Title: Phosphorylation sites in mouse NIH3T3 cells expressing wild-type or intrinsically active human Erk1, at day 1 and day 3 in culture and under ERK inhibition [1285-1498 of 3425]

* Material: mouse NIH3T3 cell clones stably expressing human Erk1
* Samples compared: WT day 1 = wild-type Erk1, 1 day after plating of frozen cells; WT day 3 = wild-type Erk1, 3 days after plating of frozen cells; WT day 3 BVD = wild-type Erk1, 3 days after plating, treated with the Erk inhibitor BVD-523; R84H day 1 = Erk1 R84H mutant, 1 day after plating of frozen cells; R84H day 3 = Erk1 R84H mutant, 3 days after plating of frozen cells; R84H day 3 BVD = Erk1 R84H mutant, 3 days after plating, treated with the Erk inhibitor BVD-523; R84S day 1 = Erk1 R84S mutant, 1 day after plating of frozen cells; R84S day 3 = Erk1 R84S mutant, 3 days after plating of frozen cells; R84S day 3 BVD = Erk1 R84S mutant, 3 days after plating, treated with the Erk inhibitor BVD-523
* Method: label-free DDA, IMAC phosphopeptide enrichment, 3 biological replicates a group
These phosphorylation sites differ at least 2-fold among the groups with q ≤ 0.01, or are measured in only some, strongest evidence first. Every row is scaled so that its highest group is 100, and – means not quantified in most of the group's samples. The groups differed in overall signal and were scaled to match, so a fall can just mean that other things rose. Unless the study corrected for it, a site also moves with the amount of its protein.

symbol	site	accession	protein	WT day 1	WT day 3	WT day 3 BVD	R84H day 1	R84H day 3	R84H day 3 BVD	R84S day 1	R84S day 3	R84S day 3 BVD
Mia2	S1178	Q91ZV0	Melanoma inhibitory activity protein 2	84	100	35	81	32	–	63	69	25
Srbd1	S168	Q497V5	S1 RNA-binding domain-containing protein 1	100	40	12	38	29	26	59	38	47
Tns2	S466	Q8CGB6	Tensin-2	–	95	81	26	100	57	–	71	87
Arhgap11a	S655	Q80Y19	Rho GTPase-activating protein 11A	100	32	23	73	33	40	98	44	40
Tjp1	T354	P39447	Tight junction protein 1	76	45	–	79	27	32	100	45	24
Irf2bp2	S343	E9Q1P8	Interferon regulatory factor 2-binding protein 2	31	54	75	45	100	91	34	72	74
Phldb1	S580	Q6PDH0	Pleckstrin homology-like domain family B member 1	41	56	–	100	11	–	90	29	–
Chek1	S280	O35280	Serine/threonine-protein kinase Chk1	100	52	24	90	42	30	89	55	40
Cavin2	S264	Q63918	Caveolae-associated protein 2	100	–	–	52	–	–	81	73	19
Junb	T252	P09450	Transcription factor JunB	28	100	35	30	47	24	42	59	19
Stk10	S437	O55098	Serine/threonine-protein kinase 10	100	77	63	33	30	39	42	44	37
Sptbn1	S257	Q62261	Spectrin beta chain, non-erythrocytic 1	28	73	100	–	31	25	–	37	38
Ncl	S34	P09405	Nucleolin	–	12	22	–	100	91	15	23	76
Tra2a	S18	Q6PFR5	Transformer-2 protein homolog alpha	29	12	76	–	64	64	–	–	100
Ncbp3	S563	Q8BZR9	Nuclear cap-binding protein subunit 3	85	99	32	100	42	36	94	100	40
Slc9a1	S609	Q61165	Sodium/hydrogen exchanger 1	81	55	–	100	19	–	–	35	–
Tns2	S835	Q8CGB6	Tensin-2	77	100	47	–	60	11	61	85	13
Usp24	S1296	B1AY13	Ubiquitin carboxyl-terminal hydrolase 24	91	100	59	99	36	36	88	53	27
Bcl9l	S21	Q67FY2	B-cell CLL/lymphoma 9-like protein	44	56	100	32	74	91	36	68	99
Mob1a	T35	Q921Y0	MOB kinase activator 1A	52	72	–	54	32	38	63	100	23
Ercc6l	S980	Q8BHK9	DNA excision repair protein ERCC-6-like	90	59	–	58	–	21	100	43	27
Nono	T452	Q99K48	Non-POU domain-containing octamer-binding protein	100	29	20	69	31	18	69	42	24
Mki67	S503	E9PVX6	Proliferation marker protein Ki-67	93	28	–	100	–	–	99	40	–
Kat7	S12	Q5SVQ0	Histone acetyltransferase KAT7	94	100	81	67	–	–	–	52	20
Sec16a	S1242	E9QAT4	Protein transport protein Sec16A	–	–	–	–	12	–	100	–	15
Foxc2	S218	Q61850	Forkhead box protein C2	100	87	–	89	44	53	73	42	27
Rbm33	S1032	Q9CXK9	RNA-binding protein 33	24	45	37	29	20	41	24	100	–
Tpd52l2	S12	Q9CYZ2	Tumor protein D54	73	35	30	90	84	84	98	87	100
Eif4g1	S1211	Q6NZJ6	Eukaryotic translation initiation factor 4 gamma 1	37	53	51	55	100	89	30	84	61
Srrm1	S838	Q52KI8	Serine/arginine repetitive matrix protein 1	35	42	76	17	72	100	31	42	86
Flnb	S1505	Q80X90	Filamin-B	74	100	53	–	–	23	79	59	64
Eya1	S313	P97767	Protein phosphatase EYA1	31	61	100	–	25	32	15	32	23
Mki67	T1766	E9PVX6	Proliferation marker protein Ki-67	100	–	18	79	44	41	69	53	–
Tnks1bp1	S496	P58871	182 kDa tankyrase-1-binding protein	–	39	26	14	8	100	–	17	62
Arhgap5	S968	P97393	Rho GTPase-activating protein 5	100	78	41	40	–	26	94	–	30
Pdha1	S300	P35486	Pyruvate dehydrogenase E1 component subunit alpha, somatic form, mitochondrial	60	100	39	78	27	29	58	77	32
Hivep2	T918	Q3UHF7	Transcription factor HIVEP2	78	90	–	92	23	29	51	100	–
Luc7l2	T17	Q7TNC4	Putative RNA-binding protein Luc7-like 2	38	90	–	81	32	27	56	100	24
Mybbp1a	S1323	Q7TPV4	Myb-binding protein 1A	100	27	22	90	25	24	85	40	–
Q922M7	S182	Q922M7	Ashwin	–	–	–	64	16	–	100	–	–
Cep170b	S1122	Q80U49	Centrosomal protein of 170 kDa protein B	100	84	27	87	19	24	56	100	32
Arhgef7	S236	Q9ES28	Rho guanine nucleotide exchange factor 7	100	–	16	68	44	47	52	34	44
Vps50	S494	Q8CI71	Syndetin	26	76	95	–	100	75	22	68	95
Sirt2	S368	Q8VDQ8	NAD-dependent protein deacetylase sirtuin-2	100	23	40	64	32	43	–	21	–
Dek	S55	Q7TNV0	Protein DEK	65	28	–	86	–	–	100	52	–
Rtn4	S839	Q99P72	Reticulon-4	15	–	–	–	70	–	18	100	56
Cep170	S1188	Q6A065	Centrosomal protein of 170 kDa	93	36	–	100	39	40	91	40	31
Calu	S69	O35887	Calumenin	96	84	100	56	28	35	53	45	43
Dock7	S1428	Q8R1A4	Dedicator of cytokinesis protein 7	100	57	12	49	–	–	37	38	17
Ndrg3	S334	Q9QYF9	Protein NDRG3	68	100	28	57	17	–	51	30	24
Trip12	S1024	G5E870	E3 ubiquitin-protein ligase TRIP12	95	29	33	100	42	52	78	38	36
Lrpap1	S53	P55302	Alpha-2-macroglobulin receptor-associated protein	76	67	100	40	32	32	46	44	48
Cdk13	S438	Q69ZA1	Cyclin-dependent kinase 13	41	51	79	35	86	100	44	58	92
Sun1	S139	Q9D666	SUN domain-containing protein 1	100	17	–	51	–	–	81	–	–
Tmem245	S327	B1AZA5	Transmembrane protein 245	98	100	19	54	38	19	84	30	24
Safb	S623	D3YXK2	Scaffold attachment factor B1	85	100	44	78	49	42	80	93	16
Ubxn7	S266	Q6P5G6	UBX domain-containing protein 7	64	100	73	61	30	33	77	92	25
Gab2	S211	Q9Z1S8	GRB2-associated-binding protein 2	82	95	49	92	27	25	100	70	23
Srbd1	S174	Q497V5	S1 RNA-binding domain-containing protein 1	100	31	31	83	35	33	80	45	38
Asap1	S753	Q9QWY8	Arf-GAP with SH3 domain, ANK repeat and PH domain-containing protein 1	100	72	–	77	–	–	67	16	–
Champ1	S405	Q8K327	Chromosome alignment-maintaining phosphoprotein 1	68	32	26	79	40	35	100	66	37
Net1	S508	Q9Z206	Neuroepithelial cell-transforming gene 1 protein	77	31	–	99	43	27	100	51	44
Epb41l3	S456	Q9WV92	Band 4.1-like protein 3	33	41	–	59	62	12	100	65	20
Bcl9l	S1014	Q67FY2	B-cell CLL/lymphoma 9-like protein	79	100	31	56	26	–	58	53	–
Tbkbp1	S120	A2A9T0	TANK-binding kinase 1-binding protein 1	83	24	–	78	31	–	100	35	–
Sh3pxd2a	S656	O89032	SH3 and PX domain-containing protein 2A	100	30	46	61	34	40	68	26	39
Prrc2c	T1238	Q3TLH4	Protein PRRC2C	21	15	25	15	100	73	18	17	76
Tubgcp3	S894	P58854	Gamma-tubulin complex component 3	100	23	32	88	42	67	85	60	60
Cdt1	T165	Q8R4E9	DNA replication factor Cdt1	100	–	14	35	–	–	90	24	12
Irs2	S556	P81122	Insulin receptor substrate 2	64	100	60	28	44	21	41	59	37
Ehbp1l1	S1460	Q99MS7	EH domain-binding protein 1-like protein 1	–	63	42	100	27	26	97	96	33
Hsp90b1	S306	P08113	Endoplasmin	23	19	32	36	69	100	26	44	63
Cdk1	Y15	P11440	Cyclin-dependent kinase 1	77	31	35	92	50	50	100	70	88
Bud13	S376	Q8R149	BUD13 homolog	19	22	42	27	100	46	21	13	84
Amfr	S542	Q9R049	E3 ubiquitin-protein ligase AMFR	100	74	–	45	38	26	95	64	25
Igf2bp1	S438	O88477	Insulin-like growth factor 2 mRNA-binding protein 1	82	–	–	78	22	38	79	100	31
Phldb2	S465	Q8K1N2	Pleckstrin homology-like domain family B member 2	100	83	72	65	32	27	64	55	28
Tle6	S209	Q9WVB3	Transducin-like enhancer protein 6	23	87	100	–	80	–	–	60	53
Prkar1a	S83	Q9DBC7	cAMP-dependent protein kinase type I-alpha regulatory subunit	36	54	96	45	71	100	28	39	74
Hnrnpc	S229	Q9Z204	Heterogeneous nuclear ribonucleoproteins C1/C2	87	20	18	91	43	44	100	42	58
Ppfibp1	S500	Q8C8U0	Liprin-beta-1	81	100	46	79	33	39	78	97	27
Ccdc61	S332	Q3UJV1	Centrosomal protein CCDC61	19	46	84	45	82	100	26	53	83
Heatr5a	S2030	Q5PRF0	HEAT repeat-containing protein 5A	97	87	34	100	36	41	77	95	34
Epb41l1	S546	Q9Z2H5	Band 4.1-like protein 1	61	15	18	83	28	42	100	25	27
Ppp1r11	S82	Q8K1L5	E3 ubiquitin-protein ligase PPP1R11	28	53	–	22	94	70	30	54	100
Farp2	S1058	Q91VS8	FERM, ARHGEF and pleckstrin domain-containing protein 2	100	67	26	46	28	22	79	23	22
Sdc2	S189	P43407	Syndecan-2	56	25	27	93	33	31	100	22	38
Cdca7l	T153	Q922M5	Cell division cycle-associated 7-like protein	99	39	–	66	36	28	100	69	29
Map7d1	S368	A2AJI0	MAP7 domain-containing protein 1	74	100	50	91	23	–	68	85	37
Paf1	S439	Q8K2T8	RNA polymerase II-associated factor 1 homolog	–	–	100	–	72	79	20	39	94
Gapvd1	S746	Q6PAR5	GTPase-activating protein and VPS9 domain-containing protein 1	39	37	47	100	20	25	25	20	28
Arpp19	T22	P56212	cAMP-regulated phosphoprotein 19	100	29	20	–	67	73	–	72	–
Wbp11	S237	Q923D5	WW domain-binding protein 11	100	70	29	83	31	–	86	65	31
Dock7	S1420	Q8R1A4	Dedicator of cytokinesis protein 7	76	36	–	100	–	43	83	49	31
Ammecr1l	S74	Q8JZZ6	AMMECR1-like protein	76	37	–	100	–	–	83	55	20
Brca1	S967	P48754	Breast cancer type 1 susceptibility protein homolog	95	–	18	100	24	–	85	42	28
Plekhg3	T1128	Q4VAC9	Pleckstrin homology domain-containing family G member 3	–	100	31	–	48	24	–	92	39
Sorbs1	S62	Q62417	Sorbin and SH3 domain-containing protein 1	100	55	53	54	25	15	78	25	31
Cip2a	T902	Q8BWY9	Protein CIP2A	21	73	78	20	66	100	30	70	92
Pcyt1a	S233	P49586	Choline-phosphate cytidylyltransferase A	100	29	–	98	–	–	87	42	–
Snx16	S51	Q8C080	Sorting nexin-16	97	100	81	99	37	29	82	46	27
Tanc2	S1446	A2A690	Protein TANC2	100	56	24	92	68	33	89	18	17
Eif4b	S406	Q8BGD9	Eukaryotic translation initiation factor 4B	76	100	52	80	29	23	72	57	30
Prrc2c	T2625	Q3TLH4	Protein PRRC2C	77	82	57	100	32	36	66	71	32
Kif11	T436	Q6P9P6	Kinesin-like protein KIF11	20	21	–	–	–	72	–	–	100
Pgam1	S23	Q9DBJ1	Phosphoglycerate mutase 1	29	50	85	57	83	95	31	70	100
Zeb2	T782	Q9R0G7	Zinc finger E-box-binding homeobox 2	95	85	38	79	40	24	100	66	30
Cdk1	T161	P11440	Cyclin-dependent kinase 1	47	31	23	57	47	27	100	39	35
Fam193a	S1151	Q8CGI1	Protein FAM193A	100	41	33	92	19	34	89	34	20
Mta3	S547	Q924K8	Metastasis-associated protein MTA3	100	29	43	60	35	–	69	36	43
Trio	S1779	Q0KL02	Triple functional domain protein	74	40	32	100	45	54	90	41	47
Srbd1	S89	Q497V5	S1 RNA-binding domain-containing protein 1	100	34	–	68	–	24	92	55	33
Sptbn1	S2339	Q62261	Spectrin beta chain, non-erythrocytic 1	100	18	–	45	32	32	44	21	–
Tjp1	S337	P39447	Tight junction protein 1	–	100	–	23	52	79	33	87	89
Ctnnd1	S252	P30999	Catenin delta-1	100	62	–	64	26	27	82	72	31
Nop56	S554	Q9D6Z1	Nucleolar protein 56	88	100	60	37	45	29	48	44	30
Dync1li1	S516	Q8R1Q8	Cytoplasmic dynein 1 light intermediate chain 1	59	100	90	28	47	57	43	69	73
Bclaf3	S592	A2AG58	BCLAF1 and THRAP3 family member 3	61	32	20	60	38	–	100	43	–
Lrrfip1	S649	Q3UZ39	Leucine-rich repeat flightless-interacting protein 1	25	40	37	33	68	60	36	64	100
Rpa1	S393	Q8VEE4	Replication protein A 70 kDa DNA-binding subunit	100	17	–	64	37	50	67	42	58
H1-1	S2	P43275	Histone H1.1	34	51	69	54	79	100	42	50	80
Kif18a	S744	Q91WD7	Kinesin-like protein KIF18A	100	20	–	83	–	–	77	29	–
Tom1	S472	O88746	Target of Myb1 membrane trafficking protein	97	53	13	90	27	72	100	37	38
Exoc1	S473	Q8R3S6	Exocyst complex component 1	74	100	74	–	–	–	65	66	16
Arhgap23	S421	Q69ZH9	Rho GTPase-activating protein 23	100	89	78	93	45	32	84	48	37
Ehbp1	S765	Q69ZW3	EH domain-binding protein 1	100	–	–	–	–	14	70	–	–
Prkce	T710	P16054	Protein kinase C epsilon type	–	40	100	26	69	57	25	65	46
Ssbp3	S347	Q9D032	Single-stranded DNA-binding protein 3	30	60	100	43	40	42	23	44	49
Hirip3	T135	Q8BLH7	HIRA-interacting protein 3	24	39	29	21	77	100	20	59	96
Hspa4l	S819	P48722	Heat shock 70 kDa protein 4L	13	42	36	47	100	63	17	–	–
Tfdp1	S23	Q08639	Transcription factor Dp-1	64	33	24	100	47	–	93	53	55
Eif4g2	S394	Q62448	Eukaryotic translation initiation factor 4 gamma 2	69	67	32	100	30	29	81	57	34
Lima1	S607	Q9ERG0	LIM domain and actin-binding protein 1	100	71	32	82	32	41	89	42	29
Filip1l	T953	Q6P6L0	Filamin A-interacting protein 1-like	35	–	–	58	–	–	100	19	–
Hivep3	S710	A2A884	Transcription factor HIVEP3	38	100	–	27	–	18	47	59	–
Nup188	S1727	Q6ZQH8	Nucleoporin NUP188	97	62	31	84	61	20	100	98	26
Mki67	T1952	E9PVX6	Proliferation marker protein Ki-67	41	–	–	100	–	–	49	8	–
Cttnbp2nl	S559	Q99LJ0	CTTNBP2 N-terminal-like protein	68	51	32	62	50	27	100	63	22
Akap13	S1895	E9Q394	A-kinase anchor protein 13	84	100	27	57	–	–	84	40	–
Ubap1	S146	Q8BH48	Ubiquitin-associated protein 1	100	45	–	36	–	28	60	35	24
Chek1	S301	O35280	Serine/threonine-protein kinase Chk1	68	–	–	47	–	26	100	39	31
Pdlim2	S199	Q8R1G6	PDZ and LIM domain protein 2	54	39	28	69	35	18	100	88	27
Slc38a10	S866	Q5I012	Solute carrier family 38 member 10	100	87	87	36	20	–	–	–	29
Tpr	S1259	F6ZDS4	Nucleoprotein TPR	90	–	–	89	32	40	100	49	39
Tcof1	S154	O08784	Treacle protein	100	33	52	97	37	29	94	80	61
Ank2	S31	Q8C8R3	Ankyrin-2	41	67	100	24	43	50	28	42	45
Flna	S2033	Q8BTM8	Filamin-A	16	–	29	15	23	–	33	85	100
Tcof1	S79	O08784	Treacle protein	–	–	100	–	–	13	–	–	45
Chaf1a	S173	Q9QWF0	Chromatin assembly factor 1 subunit A	62	66	36	69	44	20	100	62	20
Atad2	S883	Q8CDM1	ATPase family AAA domain-containing protein 2	71	26	–	82	–	37	100	39	31
Tp53bp1	S763	P70399	TP53-binding protein 1	95	26	–	69	33	–	100	29	–
Mast4	T1388	Q811L6	Microtubule-associated serine/threonine-protein kinase 4	16	21	35	14	66	100	16	39	73
H2-D1	S353	P01899	H-2 class I histocompatibility antigen, D-B alpha chain	90	71	21	93	100	77	95	87	60
Tmpo	T449	Q61033	Lamina-associated polypeptide 2, isoforms alpha/zeta	58	24	–	100	34	38	86	41	–
Tmpo	S158	Q61033	Lamina-associated polypeptide 2, isoforms alpha/zeta	38	51	30	14	73	100	41	78	69
Pcm1	S68	Q9R0L6	Pericentriolar material 1 protein	60	77	19	57	39	–	100	49	14
Tbc1d15	S662	Q9CXF4	TBC1 domain family member 15	72	34	26	45	36	30	100	94	41
Nfia	S288	Q02780	Nuclear factor 1 A-type	100	39	–	95	30	34	95	65	28
Sumo1	S2	P63166	Small ubiquitin-related modifier 1	38	71	100	42	77	89	34	72	77
Ankrd17	S1692	Q99NH0	Ankyrin repeat domain-containing protein 17	88	48	19	100	39	40	87	58	40
Pias1	S503	O88907	E3 SUMO-protein ligase PIAS1	100	89	40	75	36	32	84	52	28
Timm8a1	S94	Q9WVA2	Mitochondrial import inner membrane translocase subunit Tim8 A	–	–	78	–	65	62	19	–	100
Ttf2	S119	Q5NC05	Transcription termination factor 2	100	52	34	74	–	31	79	35	27
Uhrf1	S656	Q8VDF2	E3 ubiquitin-protein ligase UHRF1	100	–	17	56	20	–	–	–	–
Arhgap5	S765	P97393	Rho GTPase-activating protein 5	61	38	27	41	43	25	100	48	26
Acss2	S30	Q9QXG4	Acetyl-coenzyme A synthetase, cytoplasmic	31	51	60	49	92	90	50	48	100
Fbf1	S206	A2A870	Fas-binding factor 1	100	79	33	95	55	38	64	67	28
Ugdh	T91	O70475	UDP-glucose 6-dehydrogenase	24	53	100	32	82	72	49	79	79
H3c2	S58	P84228	Histone H3.2	35	32	59	62	86	100	53	42	64
Frmd4a	S696	Q8BIE6	FERM domain-containing protein 4A	48	56	31	100	35	32	92	71	26
Prag1	S720	Q571I4	Inactive tyrosine-protein kinase PRAG1	100	34	–	39	–	–	–	25	–
Tle3	S240	Q08122	Transducin-like enhancer protein 3	28	36	57	35	77	100	34	45	82
Nucks1	S79	Q80XU3	Nuclear ubiquitous casein and cyclin-dependent kinase substrate 1	23	40	98	35	99	100	27	37	95
Grb10	S458	Q60760	Growth factor receptor-bound protein 10	91	74	56	77	–	–	100	49	22
Ythdc1	T267	E9Q5K9	YTH domain-containing protein 1	25	27	84	–	100	75	27	34	57
Vim	T458	P20152	Vimentin	61	23	44	68	–	100	65	40	38
Srrm2	S1376	Q8BTI8	Serine/arginine repetitive matrix protein 2	19	34	100	–	82	–	34	58	78
Kif18b	S558	Q6PFD6	Kinesin-like protein KIF18B	57	20	20	39	21	20	100	26	30
Svil	T811	Q8K4L3	Supervillin	98	79	64	82	31	27	100	33	31
Ctnnd1	S349	P30999	Catenin delta-1	100	88	31	75	38	34	95	59	34
Tcof1	T171	O08784	Treacle protein	76	100	52	45	27	15	67	53	36
Gemin8	S181	Q8BHE1	Gem-associated protein 8	–	43	53	28	68	34	33	100	57
Cdc42ep4	S64	Q9JM96	Cdc42 effector protein 4	65	76	–	100	–	–	95	32	–
Qars1	S70	Q8BML9	Glutamine--tRNA ligase	39	53	–	19	98	100	39	90	98
Palm	S161	Q9Z0P4	Paralemmin-1	72	87	–	98	24	21	78	100	38
Rps3a	S263	P97351	Small ribosomal subunit protein eS1	38	36	76	46	82	80	48	46	100
Knl1	S60	Q66JQ7	Outer kinetochore KNL1 complex subunit KNL1	100	28	–	99	–	–	95	–	–
Ptpn14	S620	Q62130	Tyrosine-protein phosphatase non-receptor type 14	87	55	32	100	23	–	60	–	–
Rbm42	S133	Q91V81	RNA-binding protein 42	100	21	–	71	–	–	89	31	–
Ehbp1	S764	Q69ZW3	EH domain-binding protein 1	100	–	–	–	–	13	–	26	–
Stk10	S513	O55098	Serine/threonine-protein kinase 10	66	100	84	29	25	–	31	41	–
Plaa	S50	P27612	Phospholipase A-2-activating protein	33	29	41	49	67	58	61	75	100
Ampd3	S85	O08739	AMP deaminase 3	37	49	–	81	25	30	77	100	22
Hnrnpm	S636	Q9D0E1	Heterogeneous nuclear ribonucleoprotein M	100	73	–	100	37	–	85	–	19
Ddx24	S288	Q9ESV0	ATP-dependent RNA helicase DDX24	64	27	41	100	31	29	78	43	42
Bclaf1	T190	Q8K019	Bcl-2-associated transcription factor 1	–	22	100	–	89	69	–	38	69
Map1a	S2230	Q9QYR6	Microtubule-associated protein 1A	25	27	66	20	28	100	34	32	40
Ctdspl2	S134	Q8BG15	CTD small phosphatase-like protein 2	94	–	–	100	23	30	95	63	29
Rnf20	S138	Q5DTM8	E3 ubiquitin-protein ligase BRE1A	45	88	100	37	67	73	36	51	78
Arhgap35	S589	Q91YM2	Rho GTPase-activating protein 35	55	100	–	–	–	–	–	–	15
Cnot3	S299	Q8K0V4	CCR4-NOT transcription complex subunit 3	73	26	30	83	38	45	100	47	53
Clasrp	S495	Q8CFC7	CLK4-associating serine/arginine rich protein	–	–	54	–	100	79	–	18	99
Mtcl1	T1403	Q3UHU5	Microtubule cross-linking factor 1	38	28	–	80	92	100	81	57	74
Nipbl	S2666	Q6KCD5	Nipped-B-like protein	36	50	77	35	88	100	40	46	85
Tfpt	S255	Q3U1J1	TCF3 fusion partner homolog	22	92	91	–	94	100	13	49	87
Mis18bp1	S215	Q80WQ8	Mis18-binding protein 1	87	17	–	79	–	21	100	–	27
Ndel1	S231	Q9ERR1	Nuclear distribution protein nudE-like 1	100	34	24	63	–	–	81	37	–
Ttc14	S622	Q9CSP9	Tetratricopeptide repeat protein 14	70	77	31	95	30	–	91	100	39
Rbm26	S621	Q6NZN0	RNA-binding protein 26	75	56	47	100	44	–	97	60	28
Xrn2	S448	Q9DBR1	5'-3' exoribonuclease 2	100	33	39	82	25	34	74	34	28
Aspm	S373	Q8CJ27	Abnormal spindle-like microcephaly-associated protein homolog	100	–	–	70	37	35	84	41	28
Pml	S609	Q60953	Protein PML	88	31	–	76	22	36	100	–	33
Prune2	S1022	Q52KR3	Protein prune homolog 2	50	100	–	29	75	21	–	43	28
Fbln2	S386	P37889	Fibulin-2	32	26	50	29	67	100	29	36	72